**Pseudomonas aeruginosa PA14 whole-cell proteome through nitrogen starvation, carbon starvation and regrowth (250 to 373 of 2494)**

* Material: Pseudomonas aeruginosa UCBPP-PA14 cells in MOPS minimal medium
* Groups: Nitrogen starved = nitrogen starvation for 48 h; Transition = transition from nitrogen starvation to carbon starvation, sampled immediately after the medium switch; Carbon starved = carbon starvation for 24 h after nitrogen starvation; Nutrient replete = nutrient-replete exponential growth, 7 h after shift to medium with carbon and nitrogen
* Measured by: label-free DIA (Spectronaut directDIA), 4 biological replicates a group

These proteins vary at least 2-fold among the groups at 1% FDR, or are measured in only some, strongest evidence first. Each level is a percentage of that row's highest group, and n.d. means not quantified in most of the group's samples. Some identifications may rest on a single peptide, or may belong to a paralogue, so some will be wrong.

PA14_37660 (LysR-type transcriptional regulator): Nitrogen starved = 2, Transition = 2, Carbon starved = n.d., Nutrient replete = 100; ygiR (UPF0313 protein PA14_65080): Nitrogen starved = 4, Transition = 19, Carbon starved = <1, Nutrient replete = 100; osmC (Osmotically inducible protein OsmC): Nitrogen starved = 92, Transition = 94, Carbon starved = 100, Nutrient replete = 9; lecB (Fucose-binding lectin PA-IIL): Nitrogen starved = 100, Transition = 86, Carbon starved = 97, Nutrient replete = 5; PA14_33960 (Phage_base_V domain-containing protein): Nitrogen starved = 92, Transition = 100, Carbon starved = 93, Nutrient replete = 2; lpdV (Dihydrolipoyl dehydrogenase): Nitrogen starved = 100, Transition = 74, Carbon starved = 76, Nutrient replete = 7; bioB (Biotin synthase): Nitrogen starved = 6, Transition = 31, Carbon starved = 15, Nutrient replete = 100; ftsQ (Cell division protein FtsQ): Nitrogen starved = <1, Transition = 3, Carbon starved = n.d., Nutrient replete = 100; PA14_45430 (Putative short-chain dehydrogenase): Nitrogen starved = 82, Transition = 81, Carbon starved = 100, Nutrient replete = 12; ntrC (DNA-binding transcriptional regulator NtrC): Nitrogen starved = 100, Transition = 78, Carbon starved = 79, Nutrient replete = 12; PA14_26190 (Alpha/beta hydrolase): Nitrogen starved = 100, Transition = 87, Carbon starved = 91, Nutrient replete = 8; arsC (Putative glutaredoxin): Nitrogen starved = 42, Transition = 46, Carbon starved = 5, Nutrient replete = 100; PA14_46150 (Putative hydrolase): Nitrogen starved = 83, Transition = 82, Carbon starved = 100, Nutrient replete = 11.
PA14_71830 (DUF3142 domain-containing protein): Nitrogen starved = 3, Transition = 5, Carbon starved = n.d., Nutrient replete = 100; PA14_36540 (Putative hydrolase): Nitrogen starved = 86, Transition = 76, Carbon starved = 100, Nutrient replete = 5; PA14_46600 (Putative dehydrogenase/reductase): Nitrogen starved = 21, Transition = 26, Carbon starved = 2, Nutrient replete = 100; fusA2 (Elongation factor G): Nitrogen starved = 84, Transition = 76, Carbon starved = 100, Nutrient replete = 11; snr1 (Cytochrome c Snr1): Nitrogen starved = 74, Transition = 65, Carbon starved = 100, Nutrient replete = 6; PA14_23420 (Putative zinc-binding dehydrogenase): Nitrogen starved = 15, Transition = 16, Carbon starved = 10, Nutrient replete = 100; PA14_32790 (Haemagg_act domain-containing protein): Nitrogen starved = 9, Transition = 13, Carbon starved = 9, Nutrient replete = 100; yafH (Acyl-coenzyme A dehydrogenase): Nitrogen starved = 100, Transition = 72, Carbon starved = 72, Nutrient replete = 14; amaB (N-carbamoyl-beta-alanine amidohydrolase): Nitrogen starved = 100, Transition = 47, Carbon starved = 35, Nutrient replete = 4; glgE (Alpha-1,4-glucan:maltose-1-phosphate maltosyltransferase): Nitrogen starved = 100, Transition = 64, Carbon starved = 65, Nutrient replete = 10; ssuD (Alkanesulfonate monooxygenase): Nitrogen starved = 3, Transition = 4, Carbon starved = 2, Nutrient replete = 100; hcpA (Secreted protein Hcp): Nitrogen starved = 96, Transition = 97, Carbon starved = 100, Nutrient replete = 11; PA14_53740 (YjgF_endoribonc domain-containing protein): Nitrogen starved = 77, Transition = 78, Carbon starved = 100, Nutrient replete = 4.
PA14_21120 (Secreted protein): Nitrogen starved = 73, Transition = 82, Carbon starved = 100, Nutrient replete = 8; PA14_34330 (Putative transmembrane protein): Nitrogen starved = 100, Transition = 96, Carbon starved = 77, Nutrient replete = 12; PA14_33990 (Probable ClpA/B-type protease): Nitrogen starved = 100, Transition = 87, Carbon starved = 87, Nutrient replete = 8; thrH (Homoserine kinase): Nitrogen starved = 11, Transition = 12, Carbon starved = 12, Nutrient replete = 100; PA14_40040 (Putative penicillin acylase): Nitrogen starved = 3, Transition = 6, Carbon starved = 8, Nutrient replete = 100; PA14_41030 (SnoaL-like domain-containing protein): Nitrogen starved = 89, Transition = 100, Carbon starved = 95, Nutrient replete = 13; PA14_04070 (DUF523 domain-containing protein): Nitrogen starved = 38, Transition = 35, Carbon starved = 2, Nutrient replete = 100; PA14_01540 (Lipoprotein): Nitrogen starved = 16, Transition = 18, Carbon starved = 8, Nutrient replete = 100; proW (Putative amino acid transporter permease protein): Nitrogen starved = 83, Transition = 100, Carbon starved = 99, Nutrient replete = 7; PA14_60560 (DksA C4-type domain-containing protein): Nitrogen starved = 100, Transition = 44, Carbon starved = 48, Nutrient replete = <1; ybiT (Putative ATP-binding component of ABC transporter): Nitrogen starved = 9, Transition = 16, Carbon starved = 9, Nutrient replete = 100; ywnB (NAD(P)-bd_dom domain-containing protein): Nitrogen starved = 80, Transition = 82, Carbon starved = 100, Nutrient replete = 13; PA14_00470 (Dodecin flavoprotein): Nitrogen starved = 89, Transition = 83, Carbon starved = 100, Nutrient replete = 12.
PA14_12640 (Uncharacterized protein): Nitrogen starved = 2, Transition = 24, Carbon starved = 13, Nutrient replete = 100; mltB1 (Soluble and membrane-bound lytic transglycosylase): Nitrogen starved = 2, Transition = 18, Carbon starved = 3, Nutrient replete = 100; PA14_48840 (Putative dimethylarginine dimethylaminohydrolase): Nitrogen starved = 100, Transition = 98, Carbon starved = 93, Nutrient replete = 9; exsD (Uncharacterized protein): Nitrogen starved = 6, Transition = 3, Carbon starved = <1, Nutrient replete = 100; PA14_70170 (Cupin_3 domain-containing protein): Nitrogen starved = 87, Transition = 99, Carbon starved = 100, Nutrient replete = 12; PA14_46890 (Putative short-chain dehydrogenase): Nitrogen starved = 98, Transition = 94, Carbon starved = 100, Nutrient replete = 12; PA14_33520 (Putative thioesterase): Nitrogen starved = <1, Transition = 2, Carbon starved = 2, Nutrient replete = 100; PA14_20770 (STAS-domain containing protein PA14_20770): Nitrogen starved = 100, Transition = 86, Carbon starved = 91, Nutrient replete = 12; PA14_71240 (Putative dipeptidase): Nitrogen starved = 100, Transition = 86, Carbon starved = 89, Nutrient replete = 6; algR (Alginate biosynthesis regulatory protein AlgR): Nitrogen starved = 89, Transition = 89, Carbon starved = 100, Nutrient replete = 12; PA14_33550 (Putative ATP-binding component of ABC transporter): Nitrogen starved = 9, Transition = 6, Carbon starved = 2, Nutrient replete = 100; PA14_37780 (DUF218 domain-containing protein): Nitrogen starved = 100, Transition = 99, Carbon starved = 100, Nutrient replete = 9; tauD (TauD): Nitrogen starved = 2, Transition = 1, Carbon starved = n.d., Nutrient replete = 100.
cpbD (Chitin-binding protein CbpD): Nitrogen starved = 100, Transition = 72, Carbon starved = 62, Nutrient replete = 4; pmtA (Phospholipid methyltransferase): Nitrogen starved = 100, Transition = 73, Carbon starved = 75, Nutrient replete = 4; PA14_07660 (UPF0229 protein PA14_07660): Nitrogen starved = 76, Transition = 81, Carbon starved = 100, Nutrient replete = 9; PA14_29120 (DUF748 domain-containing protein): Nitrogen starved = 92, Transition = 95, Carbon starved = 100, Nutrient replete = 10; ttcA (tRNA-cytidine(32) 2-sulfurtransferase): Nitrogen starved = 11, Transition = 17, Carbon starved = 12, Nutrient replete = 100; PA14_54080 (Transgly domain-containing protein): Nitrogen starved = 100, Transition = 86, Carbon starved = 100, Nutrient replete = 2; PA14_28070 (GAF domain-containing protein): Nitrogen starved = 60, Transition = 100, Carbon starved = 21, Nutrient replete = 7; PA14_28490 (Putative membrane protein): Nitrogen starved = 73, Transition = 83, Carbon starved = 100, Nutrient replete = 7; htpG (Chaperone protein HtpG): Nitrogen starved = 15, Transition = 14, Carbon starved = 14, Nutrient replete = 100; PA14_52900 (Probable acyl-CoA dehydrogenase): Nitrogen starved = 6, Transition = 17, Carbon starved = 100, Nutrient replete = 23; PA14_07420 (DUF4375 domain-containing protein): Nitrogen starved = 8, Transition = 5, Carbon starved = n.d., Nutrient replete = 100; PA14_03330 (Histidinol-phosphatase): Nitrogen starved = 11, Transition = 7, Carbon starved = 1, Nutrient replete = 100; PA14_40570 (Putative two-component response regulator): Nitrogen starved = 70, Transition = 80, Carbon starved = 100, Nutrient replete = 7.
PA14_05020 (Uncharacterized protein): Nitrogen starved = 78, Transition = 79, Carbon starved = 100, Nutrient replete = 11; lipA (Lipoyl synthase): Nitrogen starved = 14, Transition = 21, Carbon starved = 10, Nutrient replete = 100; PA14_63320 (DUF4136 domain-containing protein): Nitrogen starved = 88, Transition = 96, Carbon starved = 100, Nutrient replete = 13; PA14_37690 (Putative sensory box protein): Nitrogen starved = 100, Transition = 90, Carbon starved = 96, Nutrient replete = 10; PA14_51080 (Putative dioxygenase): Nitrogen starved = 6, Transition = 8, Carbon starved = n.d., Nutrient replete = 100; PA14_20690 (DUF2064 domain-containing protein): Nitrogen starved = 100, Transition = 91, Carbon starved = 100, Nutrient replete = 10; cioA (CioA, cyanide insensitive terminal oxidase): Nitrogen starved = 77, Transition = 83, Carbon starved = 100, Nutrient replete = 7; PA14_12360 (DUF1820 family protein): Nitrogen starved = 7, Transition = 12, Carbon starved = 11, Nutrient replete = 100; PA14_03490 (Putative decarboxylase): Nitrogen starved = 100, Transition = 80, Carbon starved = 80, Nutrient replete = 6; PA14_28050 (Putative methyl-accepting chemotaxis protein): Nitrogen starved = 100, Transition = 82, Carbon starved = 49, Nutrient replete = 6; PA14_71850 (cyclic-guanylate-specific phosphodiesterase): Nitrogen starved = n.d., Transition = <1, Carbon starved = n.d., Nutrient replete = 100; PA14_72260 (Putative acetyltransferase): Nitrogen starved = 97, Transition = 100, Carbon starved = 85, Nutrient replete = 3; ptpA (Protein-tyrosine-phosphatase): Nitrogen starved = 11, Transition = 13, Carbon starved = 5, Nutrient replete = 100.
PA14_40200 (Putative exported oxidoreductase): Nitrogen starved = 84, Transition = 89, Carbon starved = 100, Nutrient replete = 13; mucK (Cis,cis-muconate transporter MucK): Nitrogen starved = 4, Transition = 15, Carbon starved = 5, Nutrient replete = 100; PA14_30710 (Putative activator of osmoprotectant transporter): Nitrogen starved = 16, Transition = 23, Carbon starved = 20, Nutrient replete = 100; PA14_46760 (MoaD/ThiS family protein): Nitrogen starved = 93, Transition = 86, Carbon starved = 100, Nutrient replete = 3; PA14_26280 (Putative chemotaxis transducer): Nitrogen starved = 90, Transition = 84, Carbon starved = 100, Nutrient replete = 9; PA14_17650 (tRNA-uridine aminocarboxypropyltransferase): Nitrogen starved = 9, Transition = 12, Carbon starved = 4, Nutrient replete = 100; pslI (Putative glycosyltransferase): Nitrogen starved = 92, Transition = 82, Carbon starved = 100, Nutrient replete = 10; soxA (Sarcosine oxidase alpha subunit): Nitrogen starved = 100, Transition = 76, Carbon starved = 64, Nutrient replete = 7; napB (Periplasmic nitrate reductase, electron transfer subunit): Nitrogen starved = 61, Transition = 97, Carbon starved = 100, Nutrient replete = 4; PA14_61200 (Haemagg_act domain-containing protein): Nitrogen starved = 58, Transition = 85, Carbon starved = 100, Nutrient replete = 4; PA14_60070 (AAA_15 domain-containing protein): Nitrogen starved = 13, Transition = 11, Carbon starved = 7, Nutrient replete = 100; PA14_67650 (DUF4124 domain-containing protein): Nitrogen starved = 8, Transition = 14, Carbon starved = n.d., Nutrient replete = 100; exaA (PQQ-linked alcohol dehydrogenase): Nitrogen starved = 13, Transition = 100, Carbon starved = 89, Nutrient replete = 5.
mmsA (Methylmalonate-semialdehyde dehydrogenase): Nitrogen starved = 100, Transition = 60, Carbon starved = 51, Nutrient replete = 7; ordL (Putative oxidoreductase): Nitrogen starved = 98, Transition = 99, Carbon starved = 100, Nutrient replete = 15; PA14_10820 (Putative HDIG domain protein): Nitrogen starved = 69, Transition = 76, Carbon starved = 100, Nutrient replete = 12; PA14_28610 (Uncharacterized protein): Nitrogen starved = 30, Transition = 77, Carbon starved = 100, Nutrient replete = 2; PA14_16730 (DUF72 domain-containing protein): Nitrogen starved = 12, Transition = 23, Carbon starved = 6, Nutrient replete = 100; maiA (Maleylacetoacetate isomerase): Nitrogen starved = 99, Transition = 98, Carbon starved = 100, Nutrient replete = 14; PA14_03190 (DUF2875 domain-containing protein): Nitrogen starved = 16, Transition = 15, Carbon starved = 8, Nutrient replete = 100; psecoA (Putative coenzyme A transferase): Nitrogen starved = 4, Transition = 27, Carbon starved = 2, Nutrient replete = 100; acsA (Acetyl-coenzyme A synthetase): Nitrogen starved = 10, Transition = 100, Carbon starved = 97, Nutrient replete = 46; PA14_37745 (Probable carbamoyl transferase): Nitrogen starved = 100, Transition = 39, Carbon starved = 15, Nutrient replete = 3; PA14_66700 (Putative nuclease): Nitrogen starved = 4, Transition = 6, Carbon starved = 5, Nutrient replete = 100; yhdW (Putative amino-acid ABC transporter binding protei): Nitrogen starved = 80, Transition = 90, Carbon starved = 100, Nutrient replete = 13; ureE (Urease accessory protein UreE): Nitrogen starved = 100, Transition = 60, Carbon starved = 39, Nutrient replete = 10.
PA14_63340 (Putative lipoprotein): Nitrogen starved = 87, Transition = 90, Carbon starved = 100, Nutrient replete = 14; PA14_03790 (Putative sensory box/GGDEF domain protein): Nitrogen starved = 85, Transition = 80, Carbon starved = 100, Nutrient replete = 10; PA14_21190 (cyclic-guanylate-specific phosphodiesterase): Nitrogen starved = 81, Transition = 87, Carbon starved = 100, Nutrient replete = 6; livF (High-affinity branched-chain amino acid transport ATP-binding protein): Nitrogen starved = 81, Transition = 87, Carbon starved = 100, Nutrient replete = 13; gpW (Putative baseplate assembly protein W): Nitrogen starved = <1, Transition = n.d., Carbon starved = n.d., Nutrient replete = 100; gltF (Putative permease of ABC sugar transporter): Nitrogen starved = 94, Transition = 99, Carbon starved = 100, Nutrient replete = 6; PA14_55110 (DUF2845 domain-containing protein): Nitrogen starved = 89, Transition = 100, Carbon starved = 82, Nutrient replete = 8; rhlI (Acyl-homoserine-lactone synthase): Nitrogen starved = 100, Transition = 68, Carbon starved = 7, Nutrient replete = 86; pfpI (Protease PfpI): Nitrogen starved = 96, Transition = 85, Carbon starved = 100, Nutrient replete = 11; dctA2 (C4-dicarboxylate transport protein 2): Nitrogen starved = 19, Transition = 7, Carbon starved = 4, Nutrient replete = 100; fptA (Fe(III)-pyochelin outer membrane receptor): Nitrogen starved = 100, Transition = 74, Carbon starved = 82, Nutrient replete = 7; acoR (Transcriptional regulator AcoR): Nitrogen starved = 3, Transition = 69, Carbon starved = 100, Nutrient replete = 4; rhlC (Rhamnosyltransferase 2): Nitrogen starved = 100, Transition = 33, Carbon starved = 14, Nutrient replete = n.d..
PA14_70010 (Putative endoribonuclease L-PSP family protein): Nitrogen starved = 95, Transition = 77, Carbon starved = 100, Nutrient replete = 10; PA14_63130 (DUF155 domain-containing protein): Nitrogen starved = n.d., Transition = 4, Carbon starved = n.d., Nutrient replete = 100; gdhB (Glutamate dehydrogenase): Nitrogen starved = 100, Transition = 79, Carbon starved = 87, Nutrient replete = 13; orfM (Putative NAD dependent epimerase/dehydratase): Nitrogen starved = 10, Transition = 8, Carbon starved = 3, Nutrient replete = 100; katA (Catalase): Nitrogen starved = 100, Transition = 93, Carbon starved = 99, Nutrient replete = 16; phaF (Polyhydroxyalkanoate synthesis protein PhaF): Nitrogen starved = 79, Transition = 88, Carbon starved = 100, Nutrient replete = 8; lasA (Protease LasA): Nitrogen starved = 100, Transition = 48, Carbon starved = 38, Nutrient replete = 4.